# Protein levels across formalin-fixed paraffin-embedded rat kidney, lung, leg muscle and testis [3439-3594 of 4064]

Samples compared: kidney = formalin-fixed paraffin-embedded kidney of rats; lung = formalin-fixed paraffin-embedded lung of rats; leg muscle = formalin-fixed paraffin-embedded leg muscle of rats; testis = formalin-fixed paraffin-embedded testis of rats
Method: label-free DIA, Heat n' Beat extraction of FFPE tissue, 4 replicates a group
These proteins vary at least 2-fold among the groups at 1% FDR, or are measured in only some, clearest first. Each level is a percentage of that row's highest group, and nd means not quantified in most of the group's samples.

Plin2 (Perilipin) [A0A8I5ZQJ5]: kidney = 44, lung = 42, leg muscle = 100, testis = 47; Mrps9 [B0BN68]: kidney = 100, lung = 30, leg muscle = 93, testis = 54; Sparc (SPARC) [P16975]: kidney = 46, lung = 100, leg muscle = 98, testis = 47; Rnf31 [A0A8I6A2Y9]: kidney = 53, lung = 100, leg muscle = 27, testis = 39; Ccdc141 (Coiled-coil domain-containing protein 141) [D3ZEY0]: kidney = 35, lung = 100, leg muscle = nd, testis = nd; Rbm15 (RNA-binding protein 15) [M0R3Z8]: kidney = 46, lung = 71, leg muscle = 59, testis = 100; Ints6 (Integrator complex subunit 6) [A0A8I6AP01]: kidney = 44, lung = 47, leg muscle = nd, testis = 100; Samd4a (Protein Smaug homolog 1) [B5DF21]: kidney = 38, lung = 54, leg muscle = 89, testis = 100; Plekha1 (Pleckstrin homology domain containing A1) [A0A0G2K1A8]: kidney = 83, lung = 100, leg muscle = nd, testis = 49; Col6a4 (Collagen, type VI, alpha 4) [A0A8I6A6Y7]: kidney = nd, lung = 43, leg muscle = 91, testis = 100; S100b (Protein S100-B) [P04631]: kidney = nd, lung = 41, leg muscle = 100, testis = 95; Mindy2 (Ubiquitin carboxyl-terminal hydrolase) [A0A8I5ZV90]: kidney = 46, lung = 100, leg muscle = nd, testis = nd; Clasp2 (Cytoplasmic linker associated protein 2) [A0A8I6AMK8]: kidney = 48, lung = 79, leg muscle = 100, testis = 81; Col4a4 (Collagen type IV alpha 4 chain) [A0A0G2K742]: kidney = 68, lung = 100, leg muscle = nd, testis = 53; Fam114a2 (Family with sequence similarity 114, member A2) [A0A8I6APK7]: kidney = 40, lung = 64, leg muscle = 100, testis = 71; Rnf123 (E3 ubiquitin-protein ligase RNF123) [D3ZXK7]: kidney = 74, lung = 44, leg muscle = 100, testis = 75; Pars2 (Probable proline--tRNA ligase, mitochondrial) [Q5M7W7]: kidney = 100, lung = 49, leg muscle = nd, testis = 35; Cdk1 (Cyclin-dependent kinase 1) [P39951]: kidney = 38, lung = 41, leg muscle = 100, testis = 37; Srsf4 (Serine and arginine rich splicing factor 4) [G3V798]: kidney = 58, lung = 100, leg muscle = 45, testis = 89; Scamp2 (Secretory carrier-associated membrane protein) [A0A8I6GL39]: kidney = 100, lung = 61, leg muscle = 31, testis = 79; Gstm6l [A0A0G2K6L4]: kidney = 100, lung = 36, leg muscle = nd, testis = 36; Dcp1a (5'-(N(7)-methylguanosine 5'-triphospho)-[mRNA] hydrolase) [A0A8I6APY3]: kidney = nd, lung = 100, leg muscle = nd, testis = 25; Denr (Density-regulated protein) [D3ZU54]: kidney = 48, lung = 62, leg muscle = 100, testis = 70; Nt5c2 (Cytosolic purine 5'-nucleotidase) [A0A8L2QH70]: kidney = 100, lung = 62, leg muscle = 28, testis = 88; Timm44 (Mitochondrial import inner membrane translocase subunit TIM44) [O35094]: kidney = 100, lung = 34, leg muscle = 44, testis = 60; Aptx (Aprataxin) [Q8K4H4]: kidney = nd, lung = 48, leg muscle = nd, testis = 100; Top2b (DNA topoisomerase 2) [A0A8I5Y7L4]: kidney = 49, lung = 100, leg muscle = 47, testis = 72; Arhgef28 (Rho guanine nucleotide exchange factor 28) [P0C6P5]: kidney = 100, lung = 69, leg muscle = nd, testis = 47; Dhcr7 (7-dehydrocholesterol reductase) [Q9Z2Z8]: kidney = 94, lung = 37, leg muscle = 44, testis = 100.
Atp1a4 (Sodium/potassium-transporting ATPase subunit alpha-4) [Q64541]: kidney = 79, lung = nd, leg muscle = 100, testis = 40; Srrm1 (Serine and arginine repetitive matrix 1) [A0A8I5ZV38]: kidney = 49, lung = 56, leg muscle = nd, testis = 100; Dhx38 (RNA helicase) [D4A321]: kidney = 38, lung = 75, leg muscle = nd, testis = 100; Kifc3 (Kinesin-like protein) [A0A8I6ADV7]: kidney = 34, lung = nd, leg muscle = nd, testis = 100; Pkig (cAMP-dependent protein kinase inhibitor gamma) [F7F4X2]: kidney = nd, lung = 49, leg muscle = 67, testis = 100; Nadk2 (NAD kinase 2, mitochondrial) [Q1HCL7]: kidney = 100, lung = 54, leg muscle = nd, testis = 47; Cdh16 (Cadherin-16) [G3V7L4]: kidney = 100, lung = nd, leg muscle = nd, testis = 29; Trim33 (Tripartite motif-containing 33) [D3ZUK4]: kidney = 46, lung = 50, leg muscle = nd, testis = 100; Ddx50 (RNA helicase) [A0A8I6AUH3]: kidney = 43, lung = 73, leg muscle = nd, testis = 100; S100a16 [B0BMX3]: kidney = 36, lung = 100, leg muscle = nd, testis = nd; Wdr70 (WD repeat-containing protein 70) [Q5EB92]: kidney = 43, lung = 52, leg muscle = nd, testis = 100; Cd74 (H-2 class II histocompatibility antigen gamma chain) [P10247]: kidney = 33, lung = 83, leg muscle = 100, testis = nd; Sltm (SAFB-like transcription modulator) [A0A0G2K904]: kidney = 46, lung = 47, leg muscle = 82, testis = 100; Ubtf (Nucleolar transcription factor 1) [P25977]: kidney = 52, lung = 100, leg muscle = nd, testis = 39; Abat (4-aminobutyrate aminotransferase, mitochondrial) [P50554]: kidney = 100, lung = nd, leg muscle = nd, testis = 57; Ttc21a (Tetratricopeptide repeat domain 21A) [A0A8I6A5K9]: kidney = nd, lung = 33, leg muscle = nd, testis = 100; Ppia-ps13 (Peptidyl-prolyl cis-trans isomerase) [A0A8I6AP42]: kidney = 89, lung = 96, leg muscle = 39, testis = 100; Btf3l4 (Transcription factor BTF3) [D4A3I4]: kidney = 76, lung = 44, leg muscle = 57, testis = 100; Cbr3 (Carbonyl reductase [NADPH] 3) [B2GV72]: kidney = 44, lung = 100, leg muscle = nd, testis = 46; Sorl1 (Sortilin-related receptor) [P0DSP1]: kidney = 100, lung = 63, leg muscle = nd, testis = 47; Rtraf (RNA transcription, translation and transport factor protein) [F7EMB2]: kidney = 65, lung = 52, leg muscle = 45, testis = 100; Ckap5 (Cytoskeleton-associated protein 5) [A0A8I6ALB1]: kidney = 36, lung = 60, leg muscle = 37, testis = 100; Erbin (Erbin) [A0A8I5ZWX2]: kidney = 41, lung = 100, leg muscle = 90, testis = 26; Ubr5 (E3 ubiquitin-protein ligase UBR5) [A0A8I6ARZ1]: kidney = 49, lung = 43, leg muscle = nd, testis = 100; H2az1 (Histone H2A.Z) [P0C0S7]: kidney = 45, lung = 100, leg muscle = 48, testis = 55; Rnf146 (E3 ubiquitin-protein ligase RNF146) [Q5XIK5]: kidney = nd, lung = 48, leg muscle = nd, testis = 100; Evl (Ena/VASP-like protein) [F1M8I7]: kidney = 34, lung = 54, leg muscle = 100, testis = 46; Borcs7 [A0A8I5ZM67]: kidney = 48, lung = 63, leg muscle = nd, testis = 100; H2bu1 [M0RBQ5]: kidney = 60, lung = 100, leg muscle = 64, testis = 36.
Ckmt1 [A0A0G2K0A9]: kidney = 100, lung = 50, leg muscle = nd, testis = nd; Mindy1 (Ubiquitin carboxyl-terminal hydrolase MINDY-1) [Q5BJQ2]: kidney = 83, lung = 100, leg muscle = nd, testis = 46; Skap2 (Src kinase-associated phosphoprotein 2) [Q920G0]: kidney = nd, lung = 100, leg muscle = nd, testis = 40; Ubxn4 (UBX domain-containing protein 4) [Q5HZY0]: kidney = 45, lung = 43, leg muscle = 49, testis = 100; Praf2 (PRA1 family protein) [A0A0G2JTX2]: kidney = 53, lung = 84, leg muscle = 100, testis = 40; Dhx40 (Probable ATP-dependent RNA helicase DHX40) [Q5XI69]: kidney = nd, lung = 38, leg muscle = nd, testis = 100; Mnat1 (CDK-activating kinase assembly factor MAT1) [A0A8I5ZYY1]: kidney = 44, lung = nd, leg muscle = nd, testis = 100; Tbc1d9b [A0A8I5ZMR5]: kidney = 62, lung = 100, leg muscle = nd, testis = 38; Micos13 (MICOS complex subunit MIC13) [M0R719]: kidney = 100, lung = 35, leg muscle = 46, testis = 71; Ide (Insulin-degrading enzyme) [P35559]: kidney = 100, lung = 45, leg muscle = 72, testis = 92; Gemin5 (Gem-associated protein 5) [D3ZGD0]: kidney = nd, lung = 34, leg muscle = nd, testis = 100; Ptcd3 (Small ribosomal subunit protein mS39) [A0A8I6ANP8]: kidney = 100, lung = 45, leg muscle = 58, testis = 52; Smchd1 (Structural maintenance of chromosomes flexible hinge domain containing 1) [D4AAG8]: kidney = 47, lung = 93, leg muscle = nd, testis = 100; H1-1 (Histone H1.1) [D4A3K5]: kidney = 43, lung = 100, leg muscle = 51, testis = 87; Tubb2b (Tubulin beta-2B chain) [Q3KRE8]: kidney = 51, lung = 55, leg muscle = 33, testis = 100; Ncstn (Nicastrin) [Q8CGU6]: kidney = 100, lung = 72, leg muscle = 48, testis = 77; Sigirr (Single Ig IL-1-related receptor) [Q4V892]: kidney = 100, lung = 49, leg muscle = nd, testis = nd; Rabggtb (Geranylgeranyl transferase type-2 subunit beta) [F1LSM6]: kidney = 83, lung = 87, leg muscle = 100, testis = 50; Abr (Active breakpoint cluster region-related protein) [A0A8I6GI56]: kidney = 37, lung = 100, leg muscle = nd, testis = 36; Mphosph8 (M-phase phosphoprotein 8) [G3V8T1]: kidney = 36, lung = 64, leg muscle = nd, testis = 100; Smg6 (Telomerase-binding protein EST1A) [D4A589]: kidney = nd, lung = 35, leg muscle = nd, testis = 100; Zfp593 (Zinc finger protein 593) [F7FMG9]: kidney = 47, lung = 51, leg muscle = nd, testis = 100; Pip5k1a (Phosphatidylinositol-4-phosphate 5-kinase, type 1, alpha) [A0A8I6A5T8]: kidney = 41, lung = 71, leg muscle = 100, testis = 64; Raver1 (Ribonucleoprotein PTB-binding 1) [Q5XI28]: kidney = 50, lung = 56, leg muscle = 64, testis = 100; Pdcd11 [A0A8I6AFK2]: kidney = 39, lung = 100, leg muscle = nd, testis = 91; Fhit (Bis(5'-adenosyl)-triphosphatase) [Q9JIX3]: kidney = 100, lung = 42, leg muscle = 74, testis = 87; Naa25 (N(alpha)-acetyltransferase 25, NatB auxiliary subunit) [A0A0G2K9Q3]: kidney = 56, lung = 40, leg muscle = 60, testis = 100; Cdkn2aip (CDKN2A interacting protein) [A0A8I6AJX9]: kidney = 43, lung = 39, leg muscle = 51, testis = 100; Rap2c (Ras-related protein Rap-2) [D3ZK56]: kidney = 40, lung = 100, leg muscle = 99, testis = 53.
Nenf (Neudesin) [Q6IUR5]: kidney = 48, lung = 48, leg muscle = 51, testis = 100; Lrch3 (Leucine rich repeats and calponin homology domain containing 3) [A0A8I5ZJI0]: kidney = 49, lung = 77, leg muscle = 100, testis = 62; Coro2b (Coronin) [F1LMV9]: kidney = 43, lung = 100, leg muscle = nd, testis = nd; Ptprc (Receptor-type tyrosine-protein phosphatase C) [P04157]: kidney = 36, lung = 100, leg muscle = 82, testis = nd; Ppp1r1b (Protein phosphatase 1 regulatory subunit 1B) [Q6J4I0]: kidney = 100, lung = 68, leg muscle = nd, testis = 34; Gtf2a2 (Transcription initiation factor IIA subunit 2) [O08950]: kidney = 45, lung = nd, leg muscle = nd, testis = 100; Cnnm3 (Metal transporter) [D4ACK7]: kidney = 100, lung = 70, leg muscle = nd, testis = 40; Akt1 (non-specific serine/threonine protein kinase) [A0A8I5YBI2]: kidney = 37, lung = 100, leg muscle = 85, testis = 55; Prnp (Major prion protein) [P13852]: kidney = nd, lung = 45, leg muscle = nd, testis = 100; Ccar1 (Cell division cycle and apoptosis regulator protein 1) [A0A8I6A183]: kidney = 52, lung = 54, leg muscle = 37, testis = 100; Nectin2 (Nectin cell adhesion molecule 2) [A0A8I6A2S9]: kidney = 36, lung = 45, leg muscle = 30, testis = 100; Anp32a (Acidic leucine-rich nuclear phosphoprotein 32 family member A) [P49911]: kidney = 83, lung = 100, leg muscle = 46, testis = 53; Magoh (Protein mago nashi homolog) [Q27W02]: kidney = 57, lung = 58, leg muscle = 41, testis = 100; Ints4 (Integrator complex subunit 4) [D3ZZQ6]: kidney = 36, lung = 100, leg muscle = nd, testis = 87; Cog1 (Conserved oligomeric Golgi complex subunit 1) [A0A8I6AFV4]: kidney = 45, lung = 59, leg muscle = nd, testis = 100; Akap9 (A-kinase anchoring protein 9) [A0A0G2K548]: kidney = 100, lung = 92, leg muscle = nd, testis = 42; Atg4b (Cysteine protease ATG4B) [A0A0G2QC33]: kidney = 78, lung = 47, leg muscle = nd, testis = 100; Otulin (ubiquitinyl hydrolase 1) [B0BMY6]: kidney = 42, lung = 44, leg muscle = nd, testis = 100; Rbm28 (RNA-binding protein 28) [A0A0G2JVD0]: kidney = 38, lung = 61, leg muscle = nd, testis = 100; Alox15 (Polyunsaturated fatty acid lipoxygenase ALOX15) [Q02759]: kidney = 46, lung = 100, leg muscle = nd, testis = nd; Mbd2 (Methyl-CpG binding domain protein 2) [D4A986]: kidney = 46, lung = 100, leg muscle = nd, testis = nd; Pex1 (Peroxisomal ATPase PEX1) [A0A8I6ALA5]: kidney = 100, lung = 42, leg muscle = nd, testis = 74; Macroh2a2 (Core histone macro-H2A) [B1WC28]: kidney = 39, lung = 100, leg muscle = 39, testis = 27; Frmd8 (FERM domain-containing protein 8) [Q5U2R3]: kidney = 56, lung = 100, leg muscle = nd, testis = 47; Nudcd2 (NudC domain-containing protein 2) [Q5M823]: kidney = 50, lung = 47, leg muscle = 51, testis = 100; Dnah1 (Dynein axonemal heavy chain 1) [D3ZRN8]: kidney = 39, lung = 49, leg muscle = nd, testis = 100; H2bc18 (Histone H3) [A0A8I5ZLH6]: kidney = 99, lung = 100, leg muscle = 75, testis = 44; Rbp1 (Retinol-binding protein 1) [P02696]: kidney = 100, lung = 69, leg muscle = nd, testis = 61; Dop1a (DOP1 leucine zipper like protein A) [A0A8I6A0N6]: kidney = 36, lung = nd, leg muscle = nd, testis = 100.
Mrps6 (Small ribosomal subunit protein bS6m) [F1M6D0]: kidney = 100, lung = nd, leg muscle = 65, testis = 42; Naa20 (N-alpha-acetyltransferase 20) [A0A8I6AUK2]: kidney = 44, lung = nd, leg muscle = nd, testis = 100; Tmed8 [A0A8I5ZNC2]: kidney = 100, lung = 74, leg muscle = nd, testis = 49; Memo1 (Protein MEMO1) [F1LNE5]: kidney = 65, lung = 48, leg muscle = 79, testis = 100; Leo1 (RNA polymerase-associated protein LEO1) [Q641X2]: kidney = 50, lung = 83, leg muscle = 56, testis = 100; Snw1 (SNW domain-containing protein 1) [D4A8G7]: kidney = 48, lung = 72, leg muscle = 86, testis = 100; Atg7 (Ubiquitin-like modifier-activating enzyme ATG7) [Q641Y5]: kidney = 61, lung = 58, leg muscle = 48, testis = 100; Pdf (Peptide deformylase) [F1LVY9]: kidney = 100, lung = nd, leg muscle = 82, testis = 45; Rnf114 (E3 ubiquitin-protein ligase RNF114) [Q6J2U6]: kidney = 48, lung = 79, leg muscle = 36, testis = 100; Sart3 (Spliceosome associated factor 3, U4/U6 recycling protein) [D3ZAS8]: kidney = 50, lung = 61, leg muscle = 35, testis = 100; Scamp1 (Secretory carrier-associated membrane protein 1) [P56603]: kidney = 48, lung = 74, leg muscle = nd, testis = 100; Gtf2f1 (General transcription factor IIF subunit 1) [Q6AY96]: kidney = 47, lung = 62, leg muscle = nd, testis = 100; Rusf1 (RUS family member 1) [Q499P8]: kidney = 39, lung = 100, leg muscle = nd, testis = 42; Ncbp1 (Nuclear cap-binding protein subunit 1) [Q56A27]: kidney = 57, lung = 44, leg muscle = 100, testis = 86; Pcnt (Pericentrin) [D3ZMY8]: kidney = 38, lung = 79, leg muscle = nd, testis = 100; Igf2bp3 (Insulin-like growth factor 2 mRNA binding protein 3) [A0A0G2K0Y2]: kidney = 46, lung = 100, leg muscle = nd, testis = 97; Srpk2 (non-specific serine/threonine protein kinase) [A0A8I5ZPE5]: kidney = nd, lung = 46, leg muscle = nd, testis = 100; Mroh1 (Maestro heat-like repeat family member 1) [A0A0G2JV05]: kidney = 100, lung = 41, leg muscle = nd, testis = 66; Sik3 (Serine/threonine-protein kinase SIK3) [A0A8I6A0T3]: kidney = 64, lung = 49, leg muscle = 100, testis = 66; Ciao3 (Cytosolic iron-sulfur assembly component 3) [Q5BK18]: kidney = 100, lung = 43, leg muscle = 76, testis = 54; Dgat1 (O-acyltransferase) [A0A8I6AI97]: kidney = 74, lung = 45, leg muscle = 100, testis = 98; Rsf1 (Remodeling and spacing factor 1) [D3ZGQ8]: kidney = nd, lung = 100, leg muscle = nd, testis = 32; Fkbp8 (Peptidyl-prolyl cis-trans isomerase FKBP8) [Q3B7U9]: kidney = 100, lung = 68, leg muscle = 42, testis = 72; Skic8 (Superkiller complex protein 8) [Q4V7A0]: kidney = 71, lung = 66, leg muscle = 50, testis = 100; Slc4a7 (Sodium bicarbonate cotransporter 3) [Q9R1N3]: kidney = 47, lung = nd, leg muscle = nd, testis = 100; Rbms2 (RNA binding motif, single stranded interacting protein 2) [A0A0G2JYJ7]: kidney = 48, lung = 100, leg muscle = nd, testis = nd; Shroom3 (Shroom family member 3) [A0A8I5XVY8]: kidney = 96, lung = 33, leg muscle = nd, testis = 100; Nfyb (Nuclear transcription factor Y subunit beta) [P63140]: kidney = 36, lung = 100, leg muscle = nd, testis = 40; Eif2b4 (Translation initiation factor eIF2B subunit delta) [Q63186]: kidney = 53, lung = 46, leg muscle = 52, testis = 100.
Ppp1r12c (Protein phosphatase 1 regulatory subunit) [A0A0G2K4R1]: kidney = 48, lung = 100, leg muscle = 59, testis = 79; Tubgcp2 [B2RYP8]: kidney = 48, lung = 100, leg muscle = nd, testis = 76; Fryl (FRY like transcription coactivator) [D3ZQY4]: kidney = 33, lung = 100, leg muscle = nd, testis = 82; Snrpb2 (Small nuclear ribonucleoprotein polypeptide B2) [A0A8I6GAM2]: kidney = 57, lung = 78, leg muscle = 50, testis = 100; Cttnbp2nl (CTTNBP2 N-terminal like) [D4A8X8]: kidney = 55, lung = 100, leg muscle = nd, testis = 44; Ttc30a [A0A8I5ZT76]: kidney = 46, lung = nd, leg muscle = nd, testis = 100; Crocc2 (Ciliary rootlet coiled-coil, rootletin family member 2) [A0A8I6ABS7]: kidney = nd, lung = 100, leg muscle = nd, testis = 44; Fnta (Protein farnesyltransferase/geranylgeranyltransferase type-1 subunit alpha) [Q5RKJ4]: kidney = 72, lung = 100, leg muscle = nd, testis = 47; Ube2z (Ubiquitin-conjugating enzyme E2 Z) [Q3B7D1]: kidney = 49, lung = 79, leg muscle = nd, testis = 100; Ppp4r4 (Protein phosphatase 4, regulatory subunit 4) [A0A0G2JV26]: kidney = 39, lung = nd, leg muscle = nd, testis = 100; St6galnac2 [A0A8I6GLV1]: kidney = nd, lung = 41, leg muscle = nd, testis = 100.